Plasma metabolites of eight inbred mouse strains, uninfected and during acute Plasmodium chabaudi infection (1 to 160 of 641)

Female mice from eight genetically diverse inbred strains were injected intraperitoneally with red blood cells infected with Plasmodium chabaudi, a rodent malaria parasite that causes parasitemia, anemia and weight loss of varying severity depending on host strain. Vehicle-injected mice served as controls. Plasma was collected by cardiac puncture on successive days of acute infection and profiled by untargeted GC/LC-MS. Each infected group pools animals from early through peak infection (from day 3 to between day 9 and day 12 depending on strain, or up to day 17 for the slower-progressing WSB/EiJ strain), so it mixes mild and severe disease stages.

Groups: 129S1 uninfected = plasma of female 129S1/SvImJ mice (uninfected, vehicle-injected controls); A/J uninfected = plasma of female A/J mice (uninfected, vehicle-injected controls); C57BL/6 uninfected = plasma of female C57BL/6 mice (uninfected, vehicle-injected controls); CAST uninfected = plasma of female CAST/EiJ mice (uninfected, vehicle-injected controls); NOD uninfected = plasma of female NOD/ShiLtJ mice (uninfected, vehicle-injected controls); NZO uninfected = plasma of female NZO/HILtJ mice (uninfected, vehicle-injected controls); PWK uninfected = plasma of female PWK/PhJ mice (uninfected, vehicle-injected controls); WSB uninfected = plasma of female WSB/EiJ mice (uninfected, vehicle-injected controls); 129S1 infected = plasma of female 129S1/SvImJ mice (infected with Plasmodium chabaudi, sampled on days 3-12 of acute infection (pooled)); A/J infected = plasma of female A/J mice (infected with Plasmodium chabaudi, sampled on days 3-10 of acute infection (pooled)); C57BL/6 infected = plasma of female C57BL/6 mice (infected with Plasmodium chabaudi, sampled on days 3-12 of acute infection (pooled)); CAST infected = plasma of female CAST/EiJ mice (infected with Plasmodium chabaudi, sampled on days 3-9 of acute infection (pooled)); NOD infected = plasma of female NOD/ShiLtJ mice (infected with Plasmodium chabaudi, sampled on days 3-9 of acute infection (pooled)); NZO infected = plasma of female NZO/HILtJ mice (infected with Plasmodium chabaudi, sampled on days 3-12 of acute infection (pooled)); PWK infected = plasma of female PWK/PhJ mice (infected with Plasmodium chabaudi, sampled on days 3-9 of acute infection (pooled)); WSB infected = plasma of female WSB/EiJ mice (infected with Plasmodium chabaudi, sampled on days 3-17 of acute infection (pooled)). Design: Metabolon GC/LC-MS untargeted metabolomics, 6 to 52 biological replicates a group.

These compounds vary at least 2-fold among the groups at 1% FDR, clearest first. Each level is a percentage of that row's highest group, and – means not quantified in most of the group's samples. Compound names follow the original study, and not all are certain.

compound,129S1 uninfected,A/J uninfected,C57BL/6 uninfected,CAST uninfected,NOD uninfected,NZO uninfected,PWK uninfected,WSB uninfected,129S1 infected,A/J infected,C57BL/6 infected,CAST infected,NOD infected,NZO infected,PWK infected,WSB infected
4-Ethylphenyl sulfate,<1,<1,100,<1,<1,<1,<1,<1,<1,<1,46,<1,<1,<1,<1,<1
Equol sulfate,18,19,33,80,63,100,8,<1,18,5,20,80,50,61,<1,<1
Cinnamoylglycine,<1,<1,100,24,1,2,16,<1,<1,<1,37,<1,<1,<1,25,<1
Equol glucuronide,26,10,22,74,44,73,16,<1,14,1,11,100,36,63,<1,<1
3-Phenylpropanoic acid,<1,<1,100,85,<1,1,24,<1,<1,<1,54,2,<1,<1,39,<1
p-Cresol sulfate,2,4,15,<1,9,3,6,3,1,12,100,<1,39,3,55,5
Phenylpropionylglycine,<1,<1,100,27,1,1,8,<1,<1,<1,52,<1,<1,<1,9,<1
3-(3-Hydroxyphenyl)propionic acid sulfate,43,26,3,10,46,100,<1,27,34,11,2,20,36,63,<1,33
Taurohyodeoxycholic acid,16,8,43,24,3,2,11,<1,15,36,100,31,20,17,42,2
"2,8-Quinolinediol sulfate",30,27,59,9,36,100,<1,3,34,6,42,1,19,81,<1,<1
S-Methylmethionine,<1,<1,31,2,53,<1,<1,<1,<1,<1,27,<1,100,<1,<1,<1
3-(3-Hydroxyphenyl)propionic acid,62,21,4,12,39,100,<1,13,48,11,<1,27,36,67,<1,25
4-Ethylphenol glucuronide,1,1,100,1,1,1,1,1,1,1,50,1,1,1,1,1
3-(4-Hydroxyphenyl)propionic acid,35,23,2,6,46,100,1,12,28,17,2,19,48,50,1,23
7-Ketodeoxycholic acid,19,13,47,11,31,42,4,1,24,23,100,5,22,65,8,4
3-Hydroxycinnamic acid sulfate,23,7,1,7,8,96,1,2,17,1,1,9,5,100,1,6
p-Cresol glucuronide (tentative),2,1,10,3,18,4,11,6,1,15,78,5,65,4,100,10
Hippuric acid,2,2,100,55,4,5,39,1,2,2,51,5,3,4,52,2
Xylose,7,97,23,15,47,83,11,1,18,28,39,3,20,100,8,1
3-Ureidopropionic acid,20,23,30,17,5,27,1,2,65,74,75,36,12,100,4,4
Cholic acid,5,16,8,5,6,35,2,3,6,26,100,3,13,71,2,7
Histamine,9,100,15,21,10,3,18,3,8,47,9,21,6,2,15,4
4-Allylphenol sulfate,2,16,100,3,3,9,2,2,2,22,75,2,2,4,2,2
Indoleacrylic acid,33,13,14,100,42,55,44,24,20,2,7,78,18,41,24,30
Quinic acid,<1,<1,4,100,2,7,65,9,8,<1,6,84,9,9,33,19
Itaconic acid,6,5,6,5,4,2,6,6,71,78,57,63,100,53,53,11
Dihydroferulic acid sulfate,13,13,14,13,100,63,2,2,7,2,3,6,17,51,2,3
Daidzein,54,13,60,69,73,100,91,2,35,2,26,21,44,82,92,7
4-Ethylcatechol sulfate,3,4,100,10,2,13,4,3,3,3,70,3,8,8,5,3
"2,6-Dihydroxybenzoic acid",13,8,100,46,27,37,7,5,11,3,68,24,22,24,7,10
Taurochenodeoxycholic acid,48,5,15,29,2,13,6,5,73,20,100,74,2,47,21,10
2-Oxoadipic acid,7,100,34,8,43,35,11,15,3,57,15,8,40,19,14,21
Ursodeoxycholic acid,15,3,48,3,31,63,3,3,19,14,100,3,20,90,4,3
HexCer 41:2;O2 (tentative),17,33,41,19,28,100,5,3,12,12,48,17,14,47,10,3
3-Ureidoisobutyric acid,7,29,40,22,4,25,3,13,50,96,100,48,4,53,6,15
Dihydrothymine,4,19,52,4,3,37,3,4,48,95,100,34,4,75,4,4
N4-Acetylcytidine,54,5,4,10,28,69,12,37,87,7,4,16,47,100,19,43
beta-Muricholic acid,12,8,24,15,15,38,11,4,26,16,100,10,36,68,23,12
Adenine,19,7,16,100,12,15,22,5,13,4,5,43,4,7,9,5
Ursocholic acid,43,14,43,10,9,15,89,4,46,15,44,8,18,21,100,12
Argininic acid (tentative),25,23,25,32,62,100,44,4,21,17,17,23,40,70,35,8
Imidazolelactic acid,50,27,59,4,79,73,11,4,79,44,66,39,97,100,43,4
HexCer 18:1;O2/16:0,15,22,31,4,20,35,27,7,34,50,100,15,44,55,99,9
PI 16:0/18:1 (tentative),48,22,26,16,42,100,5,32,45,35,33,8,42,81,10,35
Succinylcarnitine,61,5,30,5,60,24,4,100,15,5,5,5,40,5,5,95
Hydantoin-5-propionic acid,5,7,19,100,18,25,39,5,11,21,29,89,43,30,79,6
4-Hydroxyhippuric acid,27,21,24,42,34,100,13,5,23,17,14,40,35,65,20,12
N-Acetyl-1-methylhistidine (tentative),28,61,18,24,36,39,20,5,42,100,29,50,43,66,52,7
DG 16:1_18:2 (tentative),27,28,12,13,25,44,8,18,47,44,32,5,48,100,12,21
MG 16:1 (tentative),56,71,25,17,48,80,5,35,70,100,38,15,48,89,11,49
Daidzein 7-O-glucuronide,28,11,29,69,29,62,100,3,20,3,11,22,25,51,80,10
CAR 4:0;OH,7,100,6,5,12,10,12,10,8,97,9,9,8,10,22,13
S-Methylglutathione,25,80,29,6,74,93,17,5,28,42,26,6,66,100,12,5
Nicotinamide riboside,26,100,3,38,37,21,6,3,3,11,3,3,12,6,5,6
N-Octanoylglycine,6,44,43,6,24,24,6,6,10,100,64,19,41,26,13,6
CAR 20:4,42,81,45,11,60,74,7,6,36,100,76,15,61,61,6,6
Fructose,22,34,67,62,64,100,49,2,57,53,65,55,66,100,22,31
2-Aminoadipic acid,8,100,22,12,37,26,6,8,9,67,18,10,42,17,14,13
Pimeloylcarnitine or 3-Methyladipoylcarnitine,73,34,38,6,100,37,12,6,84,22,68,7,70,62,7,6
Phenylacetylcarnitine,14,12,5,2,19,2,51,25,31,42,40,13,34,16,100,44
6-beta-Hydroxylithocholic acid,6,7,25,7,7,7,7,7,7,7,100,6,21,7,8,7
Thymine,17,37,26,7,23,18,23,7,55,60,100,23,46,51,49,21
Cystathionine,7,8,63,7,62,46,7,7,57,65,100,7,68,54,9,7
Glyceric acid,100,13,9,10,12,7,7,8,83,12,8,9,13,7,8,10
3-Hydroxyhexanoylcarnitine,8,75,8,7,8,14,27,7,10,100,13,15,8,15,24,8
N-Acetylputrescine,14,26,45,15,60,47,7,11,43,63,71,35,100,67,30,11
Ophthalmic acid,8,27,41,7,100,7,10,30,12,39,65,7,62,8,15,21
Valerylglycine,44,88,44,32,100,65,7,19,46,68,42,34,94,53,10,20
N6-Methyllysine,11,16,53,32,18,25,13,7,20,20,100,54,25,33,18,11
HexCer 18:1;O2/24:1 (tentative),20,36,59,23,37,100,21,7,25,31,86,29,32,72,38,9
Glutaric acid,96,27,17,26,21,13,12,19,100,18,11,39,23,7,22,28
3-Hydroxystearic acid,15,29,17,13,10,46,54,73,8,15,9,13,7,17,28,100
CAR 8:0;DC,21,75,41,8,43,56,7,7,37,100,48,7,39,62,8,7
4-Vinylphenol sulfate,49,12,100,52,24,78,7,5,21,7,59,21,24,56,10,5
Methylsuccinic acid,25,18,18,15,23,14,7,15,100,27,36,30,59,42,18,24
2-Oxoglutaric acid,35,37,43,37,18,23,67,91,14,18,13,21,11,7,42,100
18-Methylnonadecanoic acid,95,38,17,24,52,14,12,88,55,19,23,31,38,28,7,100
5-Hydroxylysine,9,42,35,23,49,90,23,8,26,54,41,30,46,100,18,7
N-Formylanthranilic acid,12,12,100,21,14,16,74,13,12,12,45,18,13,8,53,15
N-Acetylhistidine,35,51,39,74,54,78,66,8,41,53,29,100,55,66,74,11
CAR 6:0,39,63,43,14,92,56,16,8,64,84,65,25,100,85,9,8
N-Glycolylneuraminic acid,36,51,24,3,16,14,8,2,71,73,64,45,39,33,100,3
Dihydroferulic acid,27,8,9,22,100,63,8,8,9,8,9,9,18,57,9,8
3-Acetylphenol sulfate,11,8,10,8,9,100,8,9,12,8,11,8,9,39,10,9
N-Acetylisoputreanine (tentative),61,29,36,16,51,93,29,8,78,64,87,47,59,100,70,9
CAR 18:3 (tentative),48,74,44,14,57,61,11,17,46,100,59,41,65,70,8,12
N-Acetylarginine,22,15,72,38,49,100,8,14,32,21,58,27,45,76,11,14
Quinolinic acid,35,27,42,10,42,42,20,3,89,100,47,26,54,38,78,25
3-Hydroxyoleic acid (tentative),19,34,17,8,21,53,89,89,18,50,28,38,15,45,96,100
DG 14:0_18:1 or DG 16:0_16:1 (tentative),4,31,8,17,4,94,16,32,42,53,26,10,44,100,18,39
CAR 20:3 (tentative),48,82,50,21,76,100,9,15,56,100,81,33,83,96,11,15
Deoxycholic acid,29,40,66,15,29,24,14,14,50,42,100,8,31,44,18,48
Indolepropionylglycine,15,26,64,27,75,100,9,9,15,9,13,23,48,52,10,9
Bilirubin,3,13,2,<1,2,<1,<1,<1,36,64,22,43,33,100,<1,5
"N,N,N-Trimethyl-5-aminovaleric acid",13,43,72,12,37,39,92,9,18,64,79,19,42,41,100,10
Glycitein sulfate,46,34,43,31,46,100,18,8,29,3,19,11,37,79,13,19
Orotidine,11,15,10,82,9,11,10,13,14,15,12,100,12,12,19,14
DG 18:1_18:1 (tentative),12,16,11,14,13,56,29,9,29,30,25,9,26,100,32,16
Propionylglycine,16,60,67,27,100,91,4,4,45,47,76,5,94,77,5,4
PC 16:1/18:2 (tentative),62,71,58,9,46,90,31,52,80,100,80,33,59,91,45,57
Carnosine,17,100,37,32,13,14,51,19,17,64,34,24,10,9,57,23
Cer 40:2;O2 (tentative),46,21,20,17,31,92,29,31,56,37,51,9,43,100,30,36
N-Acetylhomocitrulline,21,20,14,65,16,33,37,10,19,22,13,100,21,18,50,12
4-Methylhexanoylglycine,20,62,53,29,65,47,10,10,31,100,60,52,71,58,28,15
Salicyluric acid,4,30,100,56,14,62,20,12,4,14,38,42,7,32,18,9
beta-Sitosterol,28,27,35,11,30,100,43,37,23,20,39,10,30,71,56,39
Ferulic acid,31,15,90,100,49,87,32,5,36,5,43,31,44,65,26,9
Kynurenine,22,14,34,25,21,24,21,10,72,89,100,57,52,67,53,29
Methylmalonic acid,66,2,70,2,93,61,5,2,67,100,54,2,89,47,80,2
PE P-16:0/18:2 (tentative),100,30,31,15,63,42,10,35,79,11,11,11,41,16,11,29
N-Acetyltryptophan,29,39,47,50,36,100,10,53,22,31,26,53,35,71,17,63
Butyrylglycine,56,72,60,38,100,90,10,29,59,69,54,41,97,78,15,29
Pipecolic acid,13,20,11,14,12,16,22,11,31,53,26,59,30,25,100,13
N-Acetylkynurenine,15,11,38,27,14,34,12,12,32,67,100,53,28,70,29,22
"N6,N6-Dimethyllysine",13,23,56,33,18,29,22,11,48,43,100,59,35,58,58,12
N-Acetylglutamine,11,20,16,56,14,20,43,13,12,19,14,51,17,20,100,16
N-Acetyl-3-methylhistidine (tentative),34,78,26,66,59,43,54,11,24,72,13,100,69,35,68,13
CMPF (tentative),37,88,50,51,42,49,12,29,68,100,41,50,53,42,11,26
Serotonin,11,76,24,20,100,22,54,28,6,10,10,4,17,8,19,21
Isocaproylglycine,23,46,55,34,72,43,11,21,44,100,74,61,91,59,25,23
Hydroxyasparagine (tentative),20,100,52,11,48,42,12,11,69,95,58,12,48,66,24,11
Tauroursodeoxycholic acid,43,11,35,33,4,8,8,3,51,45,100,69,19,44,29,8
Homoarginine,39,83,56,84,62,52,68,100,25,29,9,49,27,5,41,59
Palmitoleic acid,66,98,38,11,67,65,30,80,57,100,54,23,74,64,35,81
3-Methylcrotonylglycine,31,26,40,62,46,51,29,11,36,42,39,100,53,43,73,17
MG 22:6,26,49,11,26,39,25,7,27,42,100,64,51,69,66,21,25
Adipic acid,24,35,18,24,24,15,12,22,100,25,14,34,16,11,21,21
Dihydrocaffeic acid sulfate,22,34,28,38,56,100,18,37,17,3,12,18,31,69,6,35
"N2,N5-Diacetylornithine",12,45,60,89,47,64,33,24,14,32,46,100,48,54,45,32
"1,2,3-Benzenetriol sulfate",33,2,6,100,19,45,31,15,21,1,5,8,22,24,37,15
Cytosine,20,26,20,33,71,100,16,5,20,17,22,15,45,92,9,20
2-Oxindole-3-acetic acid,40,20,39,83,70,68,65,73,30,3,25,38,33,49,100,79
Hypotaurine,29,64,41,54,60,14,52,97,20,26,16,42,69,11,90,100
LacCer 18:1;O2/16:0,10,15,13,24,42,30,20,11,80,56,100,45,66,69,97,25
CAR 22:6 (tentative),13,100,33,12,48,80,12,12,14,78,52,12,57,66,13,12
PC 16:0/18:3 (tentative),39,52,55,12,43,100,42,70,49,58,58,12,49,76,57,61
HexCer 18:1;O2/18:0,34,52,53,12,54,91,17,21,40,59,91,23,48,100,32,19
Phenyllactic acid,23,57,58,36,75,98,16,12,29,55,58,53,73,100,16,21
PC 16:0/16:1 (tentative),38,41,32,12,23,96,21,29,46,61,58,16,42,100,26,34
LPC 16:1 (tentative),34,63,53,12,30,100,25,40,47,65,40,13,38,70,25,47
N-Acetyltyrosine,46,36,26,74,23,62,16,12,32,38,16,100,32,66,42,17
N-Acetylphenylalanine,35,29,19,63,33,51,12,12,34,39,15,100,40,51,21,14
Hercynine (tentative),27,41,21,55,58,38,82,63,28,29,12,61,35,36,100,31
Methionine sulfone,83,100,63,61,77,70,16,19,100,80,61,45,79,80,13,40
gamma-Glutamylhistidine,40,34,61,13,85,68,13,13,61,64,89,22,96,100,15,13
Indoleacetylcarnitine (tentative),37,20,29,100,62,59,47,12,33,33,29,87,64,73,90,42
Hexanoylglycine,20,57,68,26,50,47,30,14,29,100,67,47,64,42,28,13
Indolepropionic acid,54,23,56,78,84,100,44,13,44,4,27,44,50,63,30,21
N-Acetylleucine,30,39,49,62,54,100,77,13,32,42,32,54,57,65,87,20
PE 18:0/18:1,26,21,16,22,22,100,28,30,25,17,24,14,27,74,37,25
Formiminoglutamic acid,15,12,19,25,29,27,42,9,23,26,38,29,49,24,100,14
PI 18:0/18:2,55,33,41,46,50,100,15,44,43,37,33,23,51,54,14,41
SM 18:1;O2/20:2 or SM 18:2;O2/20:1 or SM 16:1;O2/22:2 (tentative),80,44,28,14,47,36,14,34,100,90,59,21,79,43,29,31
3-Hydroxyhexadecanoic acid,33,16,16,15,15,82,78,83,15,16,16,16,15,22,26,100
gamma-Tocopherol or beta-Tocopherol,20,10,10,19,23,41,57,18,28,17,18,29,28,100,93,29
Bilirubin (tentative),21,20,7,7,21,10,21,23,51,53,41,72,38,100,40,25
Glutathione disulfide,36,35,41,15,100,82,40,15,40,21,32,15,75,68,24,15
MG 20:2 (tentative),42,35,5,55,73,5,5,14,54,71,24,100,82,34,45,14
Kynurenic acid,38,20,30,100,51,60,44,15,42,36,40,78,53,69,64,20
PE 16:0/18:1,42,33,27,24,29,100,61,52,49,35,34,15,39,88,54,43

Many of the most variable compounds are products of gut bacteria acting on plant-derived food, such as equol conjugates, hippuric acid, phenylpropanoic acids and 4-ethylphenyl sulfate, and they mostly differ more between strains than with infection. Because C57BL/6 mice came from a different supplier than the other strains, some of these differences may reflect microbiota or vendor rather than genetics. Itaconic acid, a macrophage-derived immunometabolite, is higher in infected than uninfected mice of every strain. Bilirubin, a breakdown product of heme, rises with infection in most strains, least in PWK/PhJ and WSB/EiJ, in keeping with red cell destruction.